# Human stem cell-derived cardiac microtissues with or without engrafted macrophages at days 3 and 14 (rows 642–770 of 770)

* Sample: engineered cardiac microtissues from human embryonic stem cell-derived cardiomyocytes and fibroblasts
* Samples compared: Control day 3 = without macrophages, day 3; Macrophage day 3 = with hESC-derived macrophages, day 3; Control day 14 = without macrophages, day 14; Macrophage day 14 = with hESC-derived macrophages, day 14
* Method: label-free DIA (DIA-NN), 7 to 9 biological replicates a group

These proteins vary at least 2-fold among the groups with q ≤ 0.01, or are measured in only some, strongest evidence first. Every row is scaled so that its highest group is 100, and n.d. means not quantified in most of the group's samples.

| symbol | accession | description | Control day 3 | Macrophage day 3 | Control day 14 | Macrophage day 14 |
| --- | --- | --- | --- | --- | --- | --- |
| RPL14 | P50914 | Large ribosomal subunit protein eL14 | 100 | 74 | 54 | 47 |
| ATP5MG | O75964 | ATP synthase F(0) complex subunit g, mitochondrial | 87 | 44 | 100 | 71 |
| PBLD | P30039 | Phenazine biosynthesis-like domain-containing protein | n.d. | 50 | 100 | 82 |
| ARMT1 | Q9H993 | Damage-control phosphatase ARMT1 | 49 | 75 | 100 | 92 |
| MCU | Q8NE86 | Calcium uniporter protein, mitochondrial | 100 | 40 | 46 | n.d. |
| GSK3A | P49840 | Glycogen synthase kinase-3 alpha | 44 | 69 | 79 | 100 |
| LDLR | P01130 | Low-density lipoprotein receptor | 100 | 45 | 48 | n.d. |
| FGF2 | P09038 | Fibroblast growth factor 2 | 100 | 45 | 46 | 39 |
| MTA2 | O94776 | Metastasis-associated protein MTA2 | 95 | 100 | 80 | 48 |
| MPDU1 | O75352 | Mannose-P-dolichol utilization defect 1 protein | 100 | 52 | 42 | 33 |
| DDX18 | Q9NVP1 | ATP-dependent RNA helicase DDX18 | 100 | 57 | 70 | 49 |
| NIBAN1 | Q9BZQ8 | Protein Niban 1 | 74 | 100 | 41 | n.d. |
| FUCA2 | Q9BTY2 | Plasma alpha-L-fucosidase | 47 | 75 | 54 | 100 |
| ANXA4 | P09525 | Annexin A4 | 65 | 100 | 58 | 49 |
| ELMO2 | Q96JJ3 | Engulfment and cell motility protein 2 | 44 | 100 | n.d. | 70 |
| FAM162A | Q96A26 | Protein FAM162A | 100 | 45 | 68 | 61 |
| GPX8 | Q8TED1 | Probable glutathione peroxidase 8 | 100 | 53 | 59 | 39 |
| CERT1 | Q9Y5P4 | Ceramide transfer protein | 38 | 100 | 73 | 87 |
| PEX1 | O43933 | Peroxisomal ATPase PEX1 | 100 | 44 | 62 | n.d. |
| RPL7 | P18124 | Large ribosomal subunit protein uL30 | 100 | 74 | 59 | 50 |
| PSMB9 | P28065 | Proteasome subunit beta type-9 | n.d. | 91 | 48 | 100 |
| DAD1 | P61803 | Dolichyl-diphosphooligosaccharide--protein glycosyltransferase subunit DAD1 | 100 | 81 | 43 | 61 |
| NOP56 | O00567 | Nucleolar protein 56 | 100 | 61 | 60 | 48 |
| TPI1 | P60174 | Triosephosphate isomerase | 48 | 63 | 84 | 100 |
| TP53I11 | O14683 | Tumor protein p53-inducible protein 11 | 100 | 76 | 40 | 60 |
| PECAM1 | P16284 | Platelet endothelial cell adhesion molecule | n.d. | 47 | n.d. | 100 |
| SLC25A4 | P12235 | ADP/ATP translocase 1 | 82 | 44 | 100 | 85 |
| HCLS1 | P14317 | Hematopoietic lineage cell-specific protein | n.d. | 100 | n.d. | 44 |
| MTFP1 | Q9UDX5 | Mitochondrial fission process protein 1 | 100 | 63 | 85 | 49 |
| CYB5B | O43169 | Cytochrome b5 type B | 100 | 65 | 81 | 46 |
| RPL23 | P62829 | Large ribosomal subunit protein uL14 | 100 | 94 | 69 | 44 |
| GCLC | P48506 | Glutamate--cysteine ligase catalytic subunit | 48 | 100 | 61 | 74 |
| PARS2 | Q7L3T8 | Probable proline--tRNA ligase, mitochondrial | 100 | 45 | 79 | 47 |
| DOCK2 | Q92608 | Dedicator of cytokinesis protein 2 | n.d. | 100 | n.d. | 50 |
| HM13 | Q8TCT9 | Signal peptide peptidase | 100 | 91 | 45 | 45 |
| MALSU1 | Q96EH3 | Mitochondrial assembly of ribosomal large subunit protein 1 | 71 | 100 | 47 | 58 |
| SEC63 | Q9UGP8 | Translocation protein SEC63 homolog | 100 | 65 | 49 | 48 |
| RAB8B | Q92930 | Ras-related protein Rab-8B | 41 | 100 | 53 | 64 |
| DLG5 | Q8TDM6 | Disks large homolog 5 | 100 | 77 | n.d. | 30 |
| DDX54 | Q8TDD1 | ATP-dependent RNA helicase DDX54 | 100 | 62 | 70 | 42 |
| SCAMP2 | O15127 | Secretory carrier-associated membrane protein 2 | 71 | 100 | 45 | 72 |
| ATP13A1 | Q9HD20 | Endoplasmic reticulum transmembrane helix translocase | 100 | 73 | 46 | 39 |
| GALNT2 | Q10471 | Polypeptide N-acetylgalactosaminyltransferase 2 | 100 | 81 | 57 | 48 |
| MRPL21 | Q7Z2W9 | Large ribosomal subunit protein bL21m | 100 | 33 | 91 | n.d. |
| PURA | Q00577 | Transcriptional activator protein Pur-alpha | 59 | 48 | 93 | 100 |
| SLC2A1 | P11166 | Solute carrier family 2, facilitated glucose transporter member 1 | 100 | 47 | 72 | 47 |
| TMX3 | Q96JJ7 | Protein disulfide-isomerase TMX3 | 100 | 61 | 57 | 50 |
| MGP | P08493 | Matrix Gla protein | 100 | 71 | 60 | 48 |
| WNT5A | P41221 | Protein Wnt-5a | 100 | 33 | n.d. | n.d. |
| SRPX2 | O60687 | Sushi repeat-containing protein SRPX2 | 58 | 65 | 49 | 100 |
| KYNU | Q16719 | Kynureninase | n.d. | 100 | n.d. | 52 |
| HSDL1 | Q3SXM5 | Inactive hydroxysteroid dehydrogenase-like protein 1 | 100 | 49 | 65 | 49 |
| CHMP2A | O43633 | Charged multivesicular body protein 2a | 68 | 100 | 47 | 74 |
| SOD1 | P00441 | Superoxide dismutase [Cu-Zn] | 42 | 62 | 66 | 100 |
| PGRMC1 | O00264 | Membrane-associated progesterone receptor component 1 | 100 | 62 | 60 | 49 |
| DDRGK1 | Q96HY6 | DDRGK domain-containing protein 1 | 68 | 100 | 43 | 57 |
| NUP210 | Q8TEM1 | Nuclear pore membrane glycoprotein 210 | 100 | 62 | 75 | 47 |
| GTF3C2 | Q8WUA4 | General transcription factor 3C polypeptide 2 | 99 | 57 | 100 | 43 |
| CPPED1 | Q9BRF8 | Serine/threonine-protein phosphatase CPPED1 | n.d. | 100 | 43 | 87 |
| ALG11 | Q2TAA5 | GDP-Man:Man(3)GlcNAc(2)-PP-Dol alpha-1,2-mannosyltransferase | 100 | 55 | 70 | 39 |
| PRKAB1 | Q9Y478 | 5'-AMP-activated protein kinase subunit beta-1 | 67 | 48 | 66 | 100 |
| TEX10 | Q9NXF1 | Testis-expressed protein 10 | 100 | 61 | 79 | 48 |
| UBA7 | P41226 | Ubiquitin-like modifier-activating enzyme 7 | n.d. | 100 | n.d. | 43 |
| FKBP11 | Q9NYL4 | Peptidyl-prolyl cis-trans isomerase FKBP11 | 100 | 52 | 45 | n.d. |
| ADCY5 | O95622 | Adenylate cyclase type 5 | 70 | 50 | 100 | 96 |
| NCF2 | P19878 | Neutrophil cytosol factor 2 | n.d. | 100 | n.d. | 42 |
| NCK2 | O43639 | Cytoplasmic protein NCK2 | 49 | 85 | 66 | 100 |
| SLC25A19 | Q9HC21 | Mitochondrial thiamine pyrophosphate carrier | n.d. | 100 | 39 | 79 |
| RER1 | O15258 | Protein RER1 | 100 | 90 | 55 | 41 |
| FAH | P16930 | Fumarylacetoacetase | 48 | 100 | 58 | 73 |
| RDH11 | Q8TC12 | Retinol dehydrogenase 11 | 100 | 81 | 54 | 44 |
| GHDC | Q8N2G8 | GH3 domain-containing protein | 46 | 100 | n.d. | n.d. |
| MRPS10 | P82664 | Small ribosomal subunit protein uS10m | 74 | 50 | 100 | 69 |
| RP2 | O75695 | Protein XRP2 | n.d. | 100 | n.d. | 48 |
| VAMP7 | P51809 | Vesicle-associated membrane protein 7 | 83 | 100 | 49 | 86 |
| TXNRD2 | Q9NNW7 | Thioredoxin reductase 2, mitochondrial | 100 | 63 | 94 | 49 |
| LMF2 | Q9BU23 | Lipase maturation factor 2 | 52 | 38 | 46 | 100 |
| C4B | P0C0L5 | Complement C4-B | 46 | n.d. | 52 | 100 |
| ELAPOR2 | A8MWY0 | Endosome/lysosome-associated apoptosis and autophagy regulator family member 2 | 100 | 56 | 46 | n.d. |
| MAN1B1 | Q9UKM7 | Endoplasmic reticulum mannosyl-oligosaccharide 1,2-alpha-mannosidase | 100 | 38 | 42 | n.d. |
| TBL3 | Q12788 | Transducin beta-like protein 3 | 100 | 44 | 31 | n.d. |
| MAOA | P21397 | Amine oxidase [flavin-containing] A | 100 | 66 | 46 | 46 |
| PROS1 | P07225 | Vitamin K-dependent protein S | 92 | 49 | 94 | 100 |
| COL6A3 | P12111 | Collagen alpha-3(VI) chain | 47 | 54 | 57 | 100 |
| ADAM10 | O14672 | Disintegrin and metalloproteinase domain-containing protein 10 | 100 | 71 | 56 | 47 |
| DYNLL2 | Q96FJ2 | Dynein light chain 2, cytoplasmic | 40 | 53 | 100 | 99 |
| MAGT1 | Q9H0U3 | Dolichyl-diphosphooligosaccharide--protein glycosyltransferase subunit MAGT1 | 100 | 53 | 51 | 45 |
| STT3A | P46977 | Dolichyl-diphosphooligosaccharide--protein glycosyltransferase subunit STT3A | 100 | 69 | 58 | 49 |
| RPL31 | P62899 | Large ribosomal subunit protein eL31 | 100 | 86 | 46 | 67 |
| ZMPSTE24 | O75844 | CAAX prenyl protease 1 homolog | 100 | 69 | 64 | 45 |
| ATP5MJ | P56378 | ATP synthase F(0) complex subunit j, mitochondrial | 78 | 47 | 100 | 55 |
| INTS13 | Q9NVM9 | Integrator complex subunit 13 | 44 | 100 | 99 | n.d. |
| TM9SF4 | Q92544 | Transmembrane 9 superfamily member 4 | 100 | 70 | 63 | 48 |
| RFC5 | P40937 | Replication factor C subunit 5 | 100 | 65 | 87 | 48 |
| EIF4EBP1 | Q13541 | Eukaryotic translation initiation factor 4E-binding protein 1 | n.d. | 54 | 49 | 100 |
| TLCD4 | Q96MV1 | TLC domain-containing protein 4 | 63 | 50 | 77 | 100 |
| MT-ND4 | P03905 | NADH-ubiquinone oxidoreductase chain 4 | n.d. | 45 | 100 | 90 |
| EARS2 | Q5JPH6 | Nondiscriminating glutamyl-tRNA synthetase EARS2, mitochondrial | 100 | 48 | 93 | n.d. |
| CFI | P05156 | Complement factor I | 74 | 47 | 73 | 100 |
| LCAT | P04180 | Phosphatidylcholine-sterol acyltransferase | 35 | n.d. | 42 | 100 |
| MRPS18A | Q9NVS2 | Large ribosomal subunit protein mL66 | 92 | 46 | 100 | 75 |
| DCTD | P32321 | Deoxycytidylate deaminase | 47 | 70 | 88 | 100 |
| CNKSR1 | Q969H4 | Connector enhancer of kinase suppressor of ras 1 | 57 | 44 | 100 | n.d. |
| MAP2K3 | P46734 | Dual specificity mitogen-activated protein kinase kinase 3 | 48 | 42 | 100 | n.d. |
| DNAAF5 | Q86Y56 | Dynein axonemal assembly factor 5 | 100 | 59 | 72 | 48 |
| MTCH2 | Q9Y6C9 | Mitochondrial carrier homolog 2 | 100 | 61 | 83 | 48 |
| MGAT1 | P26572 | Alpha-1,3-mannosyl-glycoprotein 2-beta-N-acetylglucosaminyltransferase | 46 | 88 | 53 | 100 |
| PRKCD | Q05655 | Protein kinase C delta type | 98 | 84 | 100 | 46 |
| DHRS7B | Q6IAN0 | Dehydrogenase/reductase SDR family member 7B | 100 | 65 | 66 | 49 |
| DNAJC11 | Q9NVH1 | DnaJ homolog subfamily C member 11 | 100 | 64 | 87 | 46 |
| SEL1L | Q9UBV2 | Protein sel-1 homolog 1 | 100 | 76 | 40 | 50 |
| IMPDH1 | P20839 | Inosine-5'-monophosphate dehydrogenase 1 | 100 | 43 | n.d. | 63 |
| DFFA | O00273 | DNA fragmentation factor subunit alpha | 47 | 100 | 65 | 89 |
| H1-0 | P07305 | Histone H1.0 | 90 | 47 | 65 | 100 |
| EPB41L5 | Q9HCM4 | Band 4.1-like protein 5 | 100 | 56 | 43 | n.d. |
| PTRH2 | Q9Y3E5 | Peptidyl-tRNA hydrolase 2, mitochondrial | 100 | 79 | 49 | 53 |
| HEATR1 | Q9H583 | HEAT repeat-containing protein 1 | 100 | 47 | 85 | n.d. |
| UBLCP1 | Q8WVY7 | Ubiquitin-like domain-containing CTD phosphatase 1 | 59 | 100 | 49 | 59 |
| TXLNA | P40222 | Alpha-taxilin | 43 | 66 | 67 | 100 |
| NDUFB7 | P17568 | NADH dehydrogenase [ubiquinone] 1 beta subcomplex subunit 7 | 100 | 51 | 56 | 47 |
| ERLIN1 | O75477 | Erlin-1 | 100 | 82 | 65 | 50 |
| LPL | P06858 | Lipoprotein lipase | n.d. | 56 | n.d. | 100 |
| ATP5MK | Q96IX5 | ATP synthase F(0) complex subunit k, mitochondrial | 83 | 46 | 100 | 58 |
| SERPINA3 | P01011 | Alpha-1-antichymotrypsin | 70 | n.d. | 48 | 100 |
| PTPRC | P08575 | Receptor-type tyrosine-protein phosphatase C | n.d. | 100 | n.d. | 70 |
| ALDH1A2 | O94788 | Retinal dehydrogenase 2 | n.d. | 100 | n.d. | 60 |
| CPM | P14384 | Carboxypeptidase M | n.d. | 100 | n.d. | 94 |
| C3 | P01024 | Complement C3 | 100 | n.d. | n.d. | n.d. |
| FOLR2 | P14207 | Folate receptor beta | n.d. | 100 | n.d. | n.d. |